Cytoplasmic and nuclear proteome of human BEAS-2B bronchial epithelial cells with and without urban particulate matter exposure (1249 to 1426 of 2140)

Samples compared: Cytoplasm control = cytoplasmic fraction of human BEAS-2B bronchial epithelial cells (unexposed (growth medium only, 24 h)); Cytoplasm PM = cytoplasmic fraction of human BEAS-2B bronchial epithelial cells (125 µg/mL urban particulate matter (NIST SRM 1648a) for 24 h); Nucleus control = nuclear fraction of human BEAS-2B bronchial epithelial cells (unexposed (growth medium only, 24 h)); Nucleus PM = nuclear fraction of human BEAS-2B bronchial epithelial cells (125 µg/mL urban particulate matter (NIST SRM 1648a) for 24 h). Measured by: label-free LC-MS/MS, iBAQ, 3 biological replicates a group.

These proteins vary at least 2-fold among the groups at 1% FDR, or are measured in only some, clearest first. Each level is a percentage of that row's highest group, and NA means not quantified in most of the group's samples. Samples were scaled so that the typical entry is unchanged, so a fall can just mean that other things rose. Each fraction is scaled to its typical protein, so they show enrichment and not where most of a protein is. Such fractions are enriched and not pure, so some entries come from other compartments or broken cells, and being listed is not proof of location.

* GRSF1 G-rich sequence factor 1: Cytoplasm control = 29, Cytoplasm PM = 40, Nucleus control = 56, Nucleus PM = 100
* HLA-B HLA class I histocompatibility antigen, B alpha chain: Cytoplasm control = 100, Cytoplasm PM = 97, Nucleus control = 31, Nucleus PM = 23
* BCAP31 B-cell receptor-associated protein 31: Cytoplasm control = 83, Cytoplasm PM = 100, Nucleus control = 34, Nucleus PM = 31
* TFG Protein TFG: Cytoplasm control = 100, Cytoplasm PM = 85, Nucleus control = 21, Nucleus PM = 50
* DNPEP Aspartyl aminopeptidase: Cytoplasm control = 68, Cytoplasm PM = 100, Nucleus control = NA, Nucleus PM = 11
* COPA Coatomer subunit alpha: Cytoplasm control = 100, Cytoplasm PM = 95, Nucleus control = 34, Nucleus PM = 40
* ARPC3 Actin-related protein 2/3 complex subunit 3: Cytoplasm control = 46, Cytoplasm PM = 59, Nucleus control = 25, Nucleus PM = 100
* HSP90AB4P Putative heat shock protein HSP 90-beta 4: Cytoplasm control = 98, Cytoplasm PM = 100, Nucleus control = 23, Nucleus PM = 28
* MYL1/MYL3 Myosin light chain 1/3, skeletal muscle isoform: Cytoplasm control = 29, Cytoplasm PM = 31, Nucleus control = 74, Nucleus PM = 100
* DLG1 Disks large homolog 1: Cytoplasm control = 32, Cytoplasm PM = 22, Nucleus control = 93, Nucleus PM = 100
* SNRPD1 Small nuclear ribonucleoprotein Sm D1: Cytoplasm control = 27, Cytoplasm PM = 33, Nucleus control = 100, Nucleus PM = 100
* GRWD1 Glutamate-rich WD repeat-containing protein 1: Cytoplasm control = 38, Cytoplasm PM = 31, Nucleus control = 100, Nucleus PM = 98
* MYL12A/MYL12B Myosin regulatory light chain 12A: Cytoplasm control = 42, Cytoplasm PM = 26, Nucleus control = 69, Nucleus PM = 100
* NKAP NF-kappa-B-activating protein: Cytoplasm control = NA, Cytoplasm PM = NA, Nucleus control = 100, Nucleus PM = 13
* PSPH Phosphoserine phosphatase: Cytoplasm control = 13, Cytoplasm PM = 100, Nucleus control = NA, Nucleus PM = NA
* ERLIN1 Erlin-1: Cytoplasm control = 100, Cytoplasm PM = 49, Nucleus control = NA, Nucleus PM = 13
* OCIAD1 OCIA domain-containing protein 1: Cytoplasm control = 93, Cytoplasm PM = 100, Nucleus control = NA, Nucleus PM = 23
* CYB5B Cytochrome b5 type B: Cytoplasm control = 100, Cytoplasm PM = 97, Nucleus control = 22, Nucleus PM = 24
* NDUFA13 NADH dehydrogenase [ubiquinone] 1 alpha subcomplex subunit 13: Cytoplasm control = 65, Cytoplasm PM = 100, Nucleus control = 27, Nucleus PM = 23
* EIF4G2 Eukaryotic translation initiation factor 4 gamma 2: Cytoplasm control = 35, Cytoplasm PM = 45, Nucleus control = 100, Nucleus PM = 93
* PA2G4 Proliferation-associated protein 2G4: Cytoplasm control = 34, Cytoplasm PM = 42, Nucleus control = 84, Nucleus PM = 100
* PCYOX1L Prenylcysteine oxidase 1-like: Cytoplasm control = 100, Cytoplasm PM = 87, Nucleus control = 36, Nucleus PM = 27
* PRMT5 Protein arginine N-methyltransferase 5: Cytoplasm control = 96, Cytoplasm PM = 100, Nucleus control = 31, Nucleus PM = 70
* MRPS31 Small ribosomal subunit protein mS31: Cytoplasm control = 100, Cytoplasm PM = 84, Nucleus control = 30, Nucleus PM = 28
* LAMA5 Laminin subunit alpha-5: Cytoplasm control = 100, Cytoplasm PM = 44, Nucleus control = 82, Nucleus PM = 16
* SNRPD3 Small nuclear ribonucleoprotein Sm D3: Cytoplasm control = 34, Cytoplasm PM = 39, Nucleus control = 94, Nucleus PM = 100
* VPS35L VPS35 endosomal protein-sorting factor-like: Cytoplasm control = 87, Cytoplasm PM = 100, Nucleus control = 18, Nucleus PM = 38
* GNPAT Dihydroxyacetone phosphate acyltransferase: Cytoplasm control = 100, Cytoplasm PM = 100, Nucleus control = 19, Nucleus PM = 15
* COPS5 COP9 signalosome complex subunit 5: Cytoplasm control = 95, Cytoplasm PM = 100, Nucleus control = 31, Nucleus PM = 43
* PAK2 Serine/threonine-protein kinase PAK 2: Cytoplasm control = 100, Cytoplasm PM = 86, Nucleus control = 25, Nucleus PM = 27
* SWAP70 Switch-associated protein 70: Cytoplasm control = 83, Cytoplasm PM = 71, Nucleus control = 19, Nucleus PM = 100
* FOXO1 Forkhead box protein O1: Cytoplasm control = 18, Cytoplasm PM = NA, Nucleus control = 100, Nucleus PM = NA
* NUP43 Nucleoporin Nup43: Cytoplasm control = 22, Cytoplasm PM = 31, Nucleus control = 100, Nucleus PM = 62
* ERCC6L DNA excision repair protein ERCC-6-like: Cytoplasm control = 49, Cytoplasm PM = 19, Nucleus control = 100, Nucleus PM = 73
* LARS1 Leucine--tRNA ligase, cytoplasmic: Cytoplasm control = 92, Cytoplasm PM = 100, Nucleus control = 35, Nucleus PM = 43
* RPS9 Small ribosomal subunit protein uS4: Cytoplasm control = 100, Cytoplasm PM = 95, Nucleus control = 37, Nucleus PM = 37
* HDGF Hepatoma-derived growth factor: Cytoplasm control = 22, Cytoplasm PM = 51, Nucleus control = 91, Nucleus PM = 100
* MYO6 Unconventional myosin-VI: Cytoplasm control = NA, Cytoplasm PM = NA, Nucleus control = 26, Nucleus PM = 100
* MRPS35 Small ribosomal subunit protein mS35: Cytoplasm control = 100, Cytoplasm PM = 48, Nucleus control = 18, Nucleus PM = 27
* NCAPG Condensin complex subunit 3: Cytoplasm control = 35, Cytoplasm PM = 38, Nucleus control = 100, Nucleus PM = 98
* HSD17B10 3-hydroxyacyl-CoA dehydrogenase type-2: Cytoplasm control = 90, Cytoplasm PM = 100, Nucleus control = 20, Nucleus PM = 39
* MCM7 DNA replication licensing factor MCM7: Cytoplasm control = 38, Cytoplasm PM = 36, Nucleus control = 100, Nucleus PM = 50
* OXCT1 Succinyl-CoA:3-ketoacid coenzyme A transferase 1, mitochondrial: Cytoplasm control = 100, Cytoplasm PM = 95, Nucleus control = 27, Nucleus PM = 25
* COPE Coatomer subunit epsilon: Cytoplasm control = 94, Cytoplasm PM = 100, Nucleus control = 29, Nucleus PM = 34
* NAA25 N-alpha-acetyltransferase 25, NatB auxiliary subunit: Cytoplasm control = 21, Cytoplasm PM = 29, Nucleus control = 83, Nucleus PM = 100
* GCLC Glutamate--cysteine ligase catalytic subunit: Cytoplasm control = 30, Cytoplasm PM = 100, Nucleus control = NA, Nucleus PM = NA
* TPP1 Tripeptidyl-peptidase 1: Cytoplasm control = 96, Cytoplasm PM = 100, Nucleus control = 32, Nucleus PM = 18
* KATNAL2 Katanin p60 ATPase-containing subunit A-like 2: Cytoplasm control = 100, Cytoplasm PM = 89, Nucleus control = 37, Nucleus PM = 30
* ACSL1 Long-chain-fatty-acid--CoA ligase 1: Cytoplasm control = 100, Cytoplasm PM = 84, Nucleus control = 27, Nucleus PM = 36
* UBE2M NEDD8-conjugating enzyme Ubc12: Cytoplasm control = 67, Cytoplasm PM = 100, Nucleus control = NA, Nucleus PM = 7
* COLGALT1 Procollagen galactosyltransferase 1: Cytoplasm control = 34, Cytoplasm PM = 38, Nucleus control = 71, Nucleus PM = 100
* EXOC4 Exocyst complex component 4: Cytoplasm control = 25, Cytoplasm PM = 26, Nucleus control = 65, Nucleus PM = 100
* TUBG1/TUBG2 Tubulin gamma-1 chain: Cytoplasm control = 38, Cytoplasm PM = 38, Nucleus control = 91, Nucleus PM = 100
* TTK Dual specificity protein kinase TTK: Cytoplasm control = 74, Cytoplasm PM = 20, Nucleus control = 100, Nucleus PM = 59
* LGALS3BP Galectin-3-binding protein: Cytoplasm control = 100, Cytoplasm PM = 85, Nucleus control = 32, Nucleus PM = 28
* ARHGAP18 Rho GTPase-activating protein 18: Cytoplasm control = 100, Cytoplasm PM = 89, Nucleus control = 23, Nucleus PM = 29
* TRAPPC4 Trafficking protein particle complex subunit 4: Cytoplasm control = 100, Cytoplasm PM = 22, Nucleus control = NA, Nucleus PM = NA
* DLST Dihydrolipoyllysine-residue succinyltransferase component of 2-oxoglutarate dehydrogenase complex, mitochondrial: Cytoplasm control = 66, Cytoplasm PM = 100, Nucleus control = 30, Nucleus PM = 46
* HLA-C HLA class I histocompatibility antigen, C alpha chain: Cytoplasm control = 83, Cytoplasm PM = 100, Nucleus control = 23, Nucleus PM = 14
* ZHX3 Zinc fingers and homeoboxes protein 3: Cytoplasm control = NA, Cytoplasm PM = NA, Nucleus control = 100, Nucleus PM = 17
* CTBP1 C-terminal-binding protein 1: Cytoplasm control = 20, Cytoplasm PM = 17, Nucleus control = 76, Nucleus PM = 100
* COL4A2 Collagen alpha-2(IV) chain: Cytoplasm control = 19, Cytoplasm PM = 14, Nucleus control = 83, Nucleus PM = 100
* UBXN7 UBX domain-containing protein 7: Cytoplasm control = 82, Cytoplasm PM = 100, Nucleus control = 18, Nucleus PM = 27
* TUBB4B Tubulin beta-4B chain: Cytoplasm control = 100, Cytoplasm PM = 85, Nucleus control = 50, Nucleus PM = 36
* MSMO1 Methylsterol monooxygenase 1: Cytoplasm control = 100, Cytoplasm PM = 100, Nucleus control = 44, Nucleus PM = 35
* PDIA4 Protein disulfide-isomerase A4: Cytoplasm control = 95, Cytoplasm PM = 100, Nucleus control = 32, Nucleus PM = 46
* FKBP3 Peptidyl-prolyl cis-trans isomerase FKBP3: Cytoplasm control = 77, Cytoplasm PM = 100, Nucleus control = 19, Nucleus PM = 28
* BST2 Bone marrow stromal antigen 2: Cytoplasm control = 100, Cytoplasm PM = 44, Nucleus control = 33, Nucleus PM = 19
* EXOC3 Exocyst complex component 3: Cytoplasm control = 32, Cytoplasm PM = 21, Nucleus control = 67, Nucleus PM = 100
* LAMC1 Laminin subunit gamma-1: Cytoplasm control = 45, Cytoplasm PM = 100, Nucleus control = 28, Nucleus PM = 27
* PAPSS1 Bifunctional 3'-phosphoadenosine 5'-phosphosulfate synthase 1: Cytoplasm control = 100, Cytoplasm PM = 59, Nucleus control = 36, Nucleus PM = 19
* PPIL4 Peptidyl-prolyl cis-trans isomerase-like 4: Cytoplasm control = 19, Cytoplasm PM = 19, Nucleus control = 100, Nucleus PM = 68
* HK2 Hexokinase-2: Cytoplasm control = 88, Cytoplasm PM = 100, Nucleus control = 16, Nucleus PM = 15
* SEC14L2 SEC14-like protein 2: Cytoplasm control = 100, Cytoplasm PM = 42, Nucleus control = 15, Nucleus PM = 19
* NFATC2IP NFATC2-interacting protein: Cytoplasm control = 52, Cytoplasm PM = 30, Nucleus control = 100, Nucleus PM = 24
* LMAN2 Vesicular integral-membrane protein VIP36: Cytoplasm control = 94, Cytoplasm PM = 100, Nucleus control = 25, Nucleus PM = 28
* LAMP1 Lysosome-associated membrane glycoprotein 1: Cytoplasm control = 83, Cytoplasm PM = 100, Nucleus control = 21, Nucleus PM = 19
* PNPT1 Polyribonucleotide nucleotidyltransferase 1, mitochondrial: Cytoplasm control = 27, Cytoplasm PM = 29, Nucleus control = 52, Nucleus PM = 100
* AASDHPPT L-aminoadipate-semialdehyde dehydrogenase-phosphopantetheinyl transferase: Cytoplasm control = 100, Cytoplasm PM = 95, Nucleus control = 29, Nucleus PM = 29
* PCYT1A Choline-phosphate cytidylyltransferase A: Cytoplasm control = 29, Cytoplasm PM = 19, Nucleus control = 71, Nucleus PM = 100
* TIMM23/TIMM23B Mitochondrial import inner membrane translocase subunit Tim23: Cytoplasm control = 51, Cytoplasm PM = 100, Nucleus control = 33, Nucleus PM = 21
* CHMP5 Charged multivesicular body protein 5: Cytoplasm control = 84, Cytoplasm PM = 100, Nucleus control = NA, Nucleus PM = 22
* TWF1 Twinfilin-1: Cytoplasm control = 100, Cytoplasm PM = 88, Nucleus control = 34, Nucleus PM = 66
* YARS2 Tyrosine--tRNA ligase, mitochondrial: Cytoplasm control = 16, Cytoplasm PM = 21, Nucleus control = 70, Nucleus PM = 100
* RAB5B Ras-related protein Rab-5B: Cytoplasm control = 88, Cytoplasm PM = 100, Nucleus control = 25, Nucleus PM = 31
* TUBB2A/TUBB2B Tubulin beta-2A chain: Cytoplasm control = 100, Cytoplasm PM = 92, Nucleus control = 53, Nucleus PM = 39
* EEF1B2 Elongation factor 1-beta: Cytoplasm control = 38, Cytoplasm PM = 36, Nucleus control = 74, Nucleus PM = 100
* SETD2 Histone-lysine N-methyltransferase SETD2: Cytoplasm control = 100, Cytoplasm PM = NA, Nucleus control = 25, Nucleus PM = 17
* COPS3 COP9 signalosome complex subunit 3: Cytoplasm control = 94, Cytoplasm PM = 100, Nucleus control = 23, Nucleus PM = 43
* ANXA2/ANXA2P2 Annexin A2: Cytoplasm control = 43, Cytoplasm PM = 45, Nucleus control = 96, Nucleus PM = 100
* NRM Nurim: Cytoplasm control = NA, Cytoplasm PM = NA, Nucleus control = 100, Nucleus PM = 22
* BAIAP2 BAR/IMD domain-containing adapter protein 2: Cytoplasm control = 27, Cytoplasm PM = 24, Nucleus control = 100, Nucleus PM = 84
* CBX3 Chromobox protein homolog 3: Cytoplasm control = 30, Cytoplasm PM = 42, Nucleus control = 100, Nucleus PM = 94
* FTH1 Ferritin heavy chain: Cytoplasm control = 100, Cytoplasm PM = 92, Nucleus control = 34, Nucleus PM = 35
* IQGAP3 Ras GTPase-activating-like protein IQGAP3: Cytoplasm control = 100, Cytoplasm PM = 19, Nucleus control = 87, Nucleus PM = 97
* RPS26/RPS26P11 Small ribosomal subunit protein eS26: Cytoplasm control = 100, Cytoplasm PM = 96, Nucleus control = 46, Nucleus PM = 36
* FXR1 RNA-binding protein FXR1: Cytoplasm control = 35, Cytoplasm PM = 42, Nucleus control = 100, Nucleus PM = 96
* ITGB5 Integrin beta-5: Cytoplasm control = 100, Cytoplasm PM = 64, Nucleus control = NA, Nucleus PM = 19
* AAMP Angio-associated migratory cell protein: Cytoplasm control = 100, Cytoplasm PM = 79, Nucleus control = 29, Nucleus PM = 31
* TSEN34 tRNA-splicing endonuclease subunit Sen34: Cytoplasm control = 73, Cytoplasm PM = 100, Nucleus control = 25, Nucleus PM = 19
* CRKL Crk-like protein: Cytoplasm control = 57, Cytoplasm PM = 100, Nucleus control = NA, Nucleus PM = 19
* ZNF609 Zinc finger protein 609: Cytoplasm control = NA, Cytoplasm PM = NA, Nucleus control = 100, Nucleus PM = 19
* LPCAT1 Lysophosphatidylcholine acyltransferase 1: Cytoplasm control = 100, Cytoplasm PM = 68, Nucleus control = 25, Nucleus PM = 22
* ETHE1 Persulfide dioxygenase ETHE1, mitochondrial: Cytoplasm control = 28, Cytoplasm PM = 100, Nucleus control = NA, Nucleus PM = NA
* TOPBP1 DNA topoisomerase 2-binding protein 1: Cytoplasm control = NA, Cytoplasm PM = NA, Nucleus control = 100, Nucleus PM = 18
* STXBP3 Syntaxin-binding protein 3: Cytoplasm control = 86, Cytoplasm PM = 100, Nucleus control = 53, Nucleus PM = 16
* CD44 CD44 antigen: Cytoplasm control = 28, Cytoplasm PM = 47, Nucleus control = 100, Nucleus PM = 86
* UBXN4 UBX domain-containing protein 4: Cytoplasm control = 35, Cytoplasm PM = 37, Nucleus control = 100, Nucleus PM = 95
* RPL17 Large ribosomal subunit protein uL22: Cytoplasm control = 88, Cytoplasm PM = 100, Nucleus control = 32, Nucleus PM = 39
* TMED10 Transmembrane emp24 domain-containing protein 10: Cytoplasm control = 82, Cytoplasm PM = 100, Nucleus control = 45, Nucleus PM = 35
* COG3 Conserved oligomeric Golgi complex subunit 3: Cytoplasm control = 60, Cytoplasm PM = 100, Nucleus control = NA, Nucleus PM = 16
* ELOB Elongin-B: Cytoplasm control = 80, Cytoplasm PM = 100, Nucleus control = 31, Nucleus PM = 28
* RAB23 Ras-related protein Rab-23: Cytoplasm control = 61, Cytoplasm PM = 100, Nucleus control = 20, Nucleus PM = NA
* HS1BP3 HCLS1-binding protein 3: Cytoplasm control = 100, Cytoplasm PM = 82, Nucleus control = 17, Nucleus PM = NA
* UQCC1 Ubiquinol-cytochrome c reductase complex assembly factor 1: Cytoplasm control = NA, Cytoplasm PM = 26, Nucleus control = 99, Nucleus PM = 100
* PTCD3 Small ribosomal subunit protein mS39: Cytoplasm control = 100, Cytoplasm PM = 75, Nucleus control = 32, Nucleus PM = 32
* NDUFS1 NADH-ubiquinone oxidoreductase 75 kDa subunit, mitochondrial: Cytoplasm control = 36, Cytoplasm PM = 31, Nucleus control = 100, Nucleus PM = 73
* NCAPH Condensin complex subunit 2: Cytoplasm control = 52, Cytoplasm PM = 25, Nucleus control = 100, Nucleus PM = 100
* CDC42 Cell division control protein 42 homolog: Cytoplasm control = 90, Cytoplasm PM = 100, Nucleus control = 31, Nucleus PM = 34
* CUL3 Cullin-3: Cytoplasm control = 35, Cytoplasm PM = 32, Nucleus control = 100, Nucleus PM = 89
* FKBP2 Peptidyl-prolyl cis-trans isomerase FKBP2: Cytoplasm control = 100, Cytoplasm PM = 92, Nucleus control = NA, Nucleus PM = 28
* BCL7A B-cell CLL/lymphoma 7 protein family member A: Cytoplasm control = NA, Cytoplasm PM = NA, Nucleus control = 16, Nucleus PM = 100
* SH3PXD2B SH3 and PX domain-containing protein 2B: Cytoplasm control = 16, Cytoplasm PM = 25, Nucleus control = 100, Nucleus PM = 64
* NSF Vesicle-fusing ATPase: Cytoplasm control = 94, Cytoplasm PM = 100, Nucleus control = 37, Nucleus PM = 37
* MAP7D3 MAP7 domain-containing protein 3: Cytoplasm control = NA, Cytoplasm PM = NA, Nucleus control = 100, Nucleus PM = 31
* PBDC1 Protein PBDC1: Cytoplasm control = 93, Cytoplasm PM = 100, Nucleus control = 29, Nucleus PM = 74
* PITPNA Phosphatidylinositol transfer protein alpha isoform: Cytoplasm control = 86, Cytoplasm PM = 100, Nucleus control = NA, Nucleus PM = 25
* SERBP1 SERPINE1 mRNA-binding protein 1: Cytoplasm control = 100, Cytoplasm PM = 75, Nucleus control = 36, Nucleus PM = 23
* EDC4 Enhancer of mRNA-decapping protein 4: Cytoplasm control = 32, Cytoplasm PM = 28, Nucleus control = 100, Nucleus PM = 74
* HMGB1 High mobility group protein B1: Cytoplasm control = 36, Cytoplasm PM = 30, Nucleus control = 100, Nucleus PM = 73
* UNC45A Protein unc-45 homolog A: Cytoplasm control = 100, Cytoplasm PM = 63, Nucleus control = 41, Nucleus PM = 21
* GPHN Gephyrin: Cytoplasm control = 96, Cytoplasm PM = 100, Nucleus control = NA, Nucleus PM = 19
* OGFOD1 Prolyl 3-hydroxylase OGFOD1: Cytoplasm control = 91, Cytoplasm PM = 100, Nucleus control = 31, Nucleus PM = 19
* SNTB2 Beta-2-syntrophin: Cytoplasm control = 57, Cytoplasm PM = 19, Nucleus control = 67, Nucleus PM = 100
* STAM Signal transducing adapter molecule 1: Cytoplasm control = 86, Cytoplasm PM = 100, Nucleus control = NA, Nucleus PM = 23
* POGLUT1 Protein O-glucosyltransferase 1: Cytoplasm control = 19, Cytoplasm PM = NA, Nucleus control = 74, Nucleus PM = 100
* PIP4K2B Phosphatidylinositol 5-phosphate 4-kinase type-2 beta: Cytoplasm control = 18, Cytoplasm PM = 34, Nucleus control = 100, Nucleus PM = 77
* GLG1 Golgi apparatus protein 1: Cytoplasm control = 33, Cytoplasm PM = 32, Nucleus control = 100, Nucleus PM = 91
* TRMT1L tRNA (guanine(27)-N(2))-dimethyltransferase: Cytoplasm control = 17, Cytoplasm PM = 21, Nucleus control = 100, Nucleus PM = 61
* STRN3 Striatin-3: Cytoplasm control = 50, Cytoplasm PM = 18, Nucleus control = 31, Nucleus PM = 100
* EPB41L2 Band 4.1-like protein 2: Cytoplasm control = 32, Cytoplasm PM = 47, Nucleus control = 88, Nucleus PM = 100
* NCL Nucleolin: Cytoplasm control = 39, Cytoplasm PM = 42, Nucleus control = 86, Nucleus PM = 100
* ABCE1 ATP-binding cassette sub-family E member 1: Cytoplasm control = 31, Cytoplasm PM = 46, Nucleus control = 62, Nucleus PM = 100
* CADM3 Cell adhesion molecule 3: Cytoplasm control = 100, Cytoplasm PM = 21, Nucleus control = 43, Nucleus PM = NA
* C11orf98 Uncharacterized protein C11orf98: Cytoplasm control = 34, Cytoplasm PM = 49, Nucleus control = 100, Nucleus PM = 39
* CSK Tyrosine-protein kinase CSK: Cytoplasm control = 31, Cytoplasm PM = 38, Nucleus control = 86, Nucleus PM = 100
* GYS1 Glycogen [starch] synthase, muscle: Cytoplasm control = 100, Cytoplasm PM = 94, Nucleus control = 22, Nucleus PM = 36
* EIF4H Eukaryotic translation initiation factor 4H: Cytoplasm control = 34, Cytoplasm PM = 44, Nucleus control = 100, Nucleus PM = 82
* HSPD1 60 kDa heat shock protein, mitochondrial: Cytoplasm control = 77, Cytoplasm PM = 100, Nucleus control = 38, Nucleus PM = 42
* VAPA Vesicle-associated membrane protein-associated protein A: Cytoplasm control = 100, Cytoplasm PM = 90, Nucleus control = 33, Nucleus PM = 25
* VAMP3 Vesicle-associated membrane protein 3: Cytoplasm control = 86, Cytoplasm PM = 100, Nucleus control = 30, Nucleus PM = 32
* MARS1 Methionine--tRNA ligase, cytoplasmic: Cytoplasm control = 90, Cytoplasm PM = 100, Nucleus control = 35, Nucleus PM = 47
* WASHC5 WASH complex subunit 5: Cytoplasm control = 100, Cytoplasm PM = 82, Nucleus control = 18, Nucleus PM = 55
* CORO2A Coronin-2A: Cytoplasm control = 25, Cytoplasm PM = 25, Nucleus control = 100, Nucleus PM = 49
* MRTO4 mRNA turnover protein 4 homolog: Cytoplasm control = 25, Cytoplasm PM = 37, Nucleus control = 84, Nucleus PM = 100
* COPS7A COP9 signalosome complex subunit 7a: Cytoplasm control = 64, Cytoplasm PM = 62, Nucleus control = 21, Nucleus PM = 100
* PDIA6 Protein disulfide-isomerase A6: Cytoplasm control = 97, Cytoplasm PM = 100, Nucleus control = 40, Nucleus PM = 51
* PAIP1 Polyadenylate-binding protein-interacting protein 1: Cytoplasm control = 73, Cytoplasm PM = 100, Nucleus control = 27, Nucleus PM = 25
* SNF8 Vacuolar-sorting protein SNF8: Cytoplasm control = 40, Cytoplasm PM = 31, Nucleus control = 80, Nucleus PM = 100
* RPS23 Small ribosomal subunit protein uS12: Cytoplasm control = 100, Cytoplasm PM = 84, Nucleus control = 40, Nucleus PM = 29
* OSBPL11 Oxysterol-binding protein-related protein 11: Cytoplasm control = 100, Cytoplasm PM = 77, Nucleus control = 20, Nucleus PM = NA
* SNAP29 Synaptosomal-associated protein 29: Cytoplasm control = 100, Cytoplasm PM = 69, Nucleus control = 21, Nucleus PM = 40
* HMOX1 Heme oxygenase 1: Cytoplasm control = 54, Cytoplasm PM = 100, Nucleus control = 30, Nucleus PM = 73
* FAM50A Protein FAM50A: Cytoplasm control = 29, Cytoplasm PM = 34, Nucleus control = 96, Nucleus PM = 100
* ST13/ST13P5 Hsc70-interacting protein: Cytoplasm control = 97, Cytoplasm PM = 100, Nucleus control = 32, Nucleus PM = 36
* TMX4 Thioredoxin-related transmembrane protein 4: Cytoplasm control = 28, Cytoplasm PM = 28, Nucleus control = 100, Nucleus PM = 76
* TP53BP2 Apoptosis-stimulating of p53 protein 2: Cytoplasm control = 100, Cytoplasm PM = NA, Nucleus control = 62, Nucleus PM = 19
* NCAPD2 Condensin complex subunit 1: Cytoplasm control = 46, Cytoplasm PM = 34, Nucleus control = 83, Nucleus PM = 100
* XRCC4 DNA repair protein XRCC4: Cytoplasm control = 88, Cytoplasm PM = 50, Nucleus control = 20, Nucleus PM = 100
* VPS50 Syndetin: Cytoplasm control = NA, Cytoplasm PM = 23, Nucleus control = 100, Nucleus PM = 98
* ABCC1 Multidrug resistance-associated protein 1: Cytoplasm control = 99, Cytoplasm PM = 100, Nucleus control = 52, Nucleus PM = 18
* YWHAE 14-3-3 protein epsilon: Cytoplasm control = 87, Cytoplasm PM = 100, Nucleus control = 46, Nucleus PM = 44
* NELFE Negative elongation factor E: Cytoplasm control = 32, Cytoplasm PM = 24, Nucleus control = 100, Nucleus PM = 84
* TXN Thioredoxin: Cytoplasm control = 65, Cytoplasm PM = 100, Nucleus control = 32, Nucleus PM = 42
* TPT1 Translationally-controlled tumor protein: Cytoplasm control = 44, Cytoplasm PM = 36, Nucleus control = 100, Nucleus PM = 83
* LRRC40 Leucine-rich repeat-containing protein 40: Cytoplasm control = 38, Cytoplasm PM = 26, Nucleus control = 61, Nucleus PM = 100
* CLNS1A Methylosome subunit pICln: Cytoplasm control = 100, Cytoplasm PM = 60, Nucleus control = 33, Nucleus PM = 22
* FOXO3 Forkhead box protein O3: Cytoplasm control = NA, Cytoplasm PM = NA, Nucleus control = 100, Nucleus PM = 31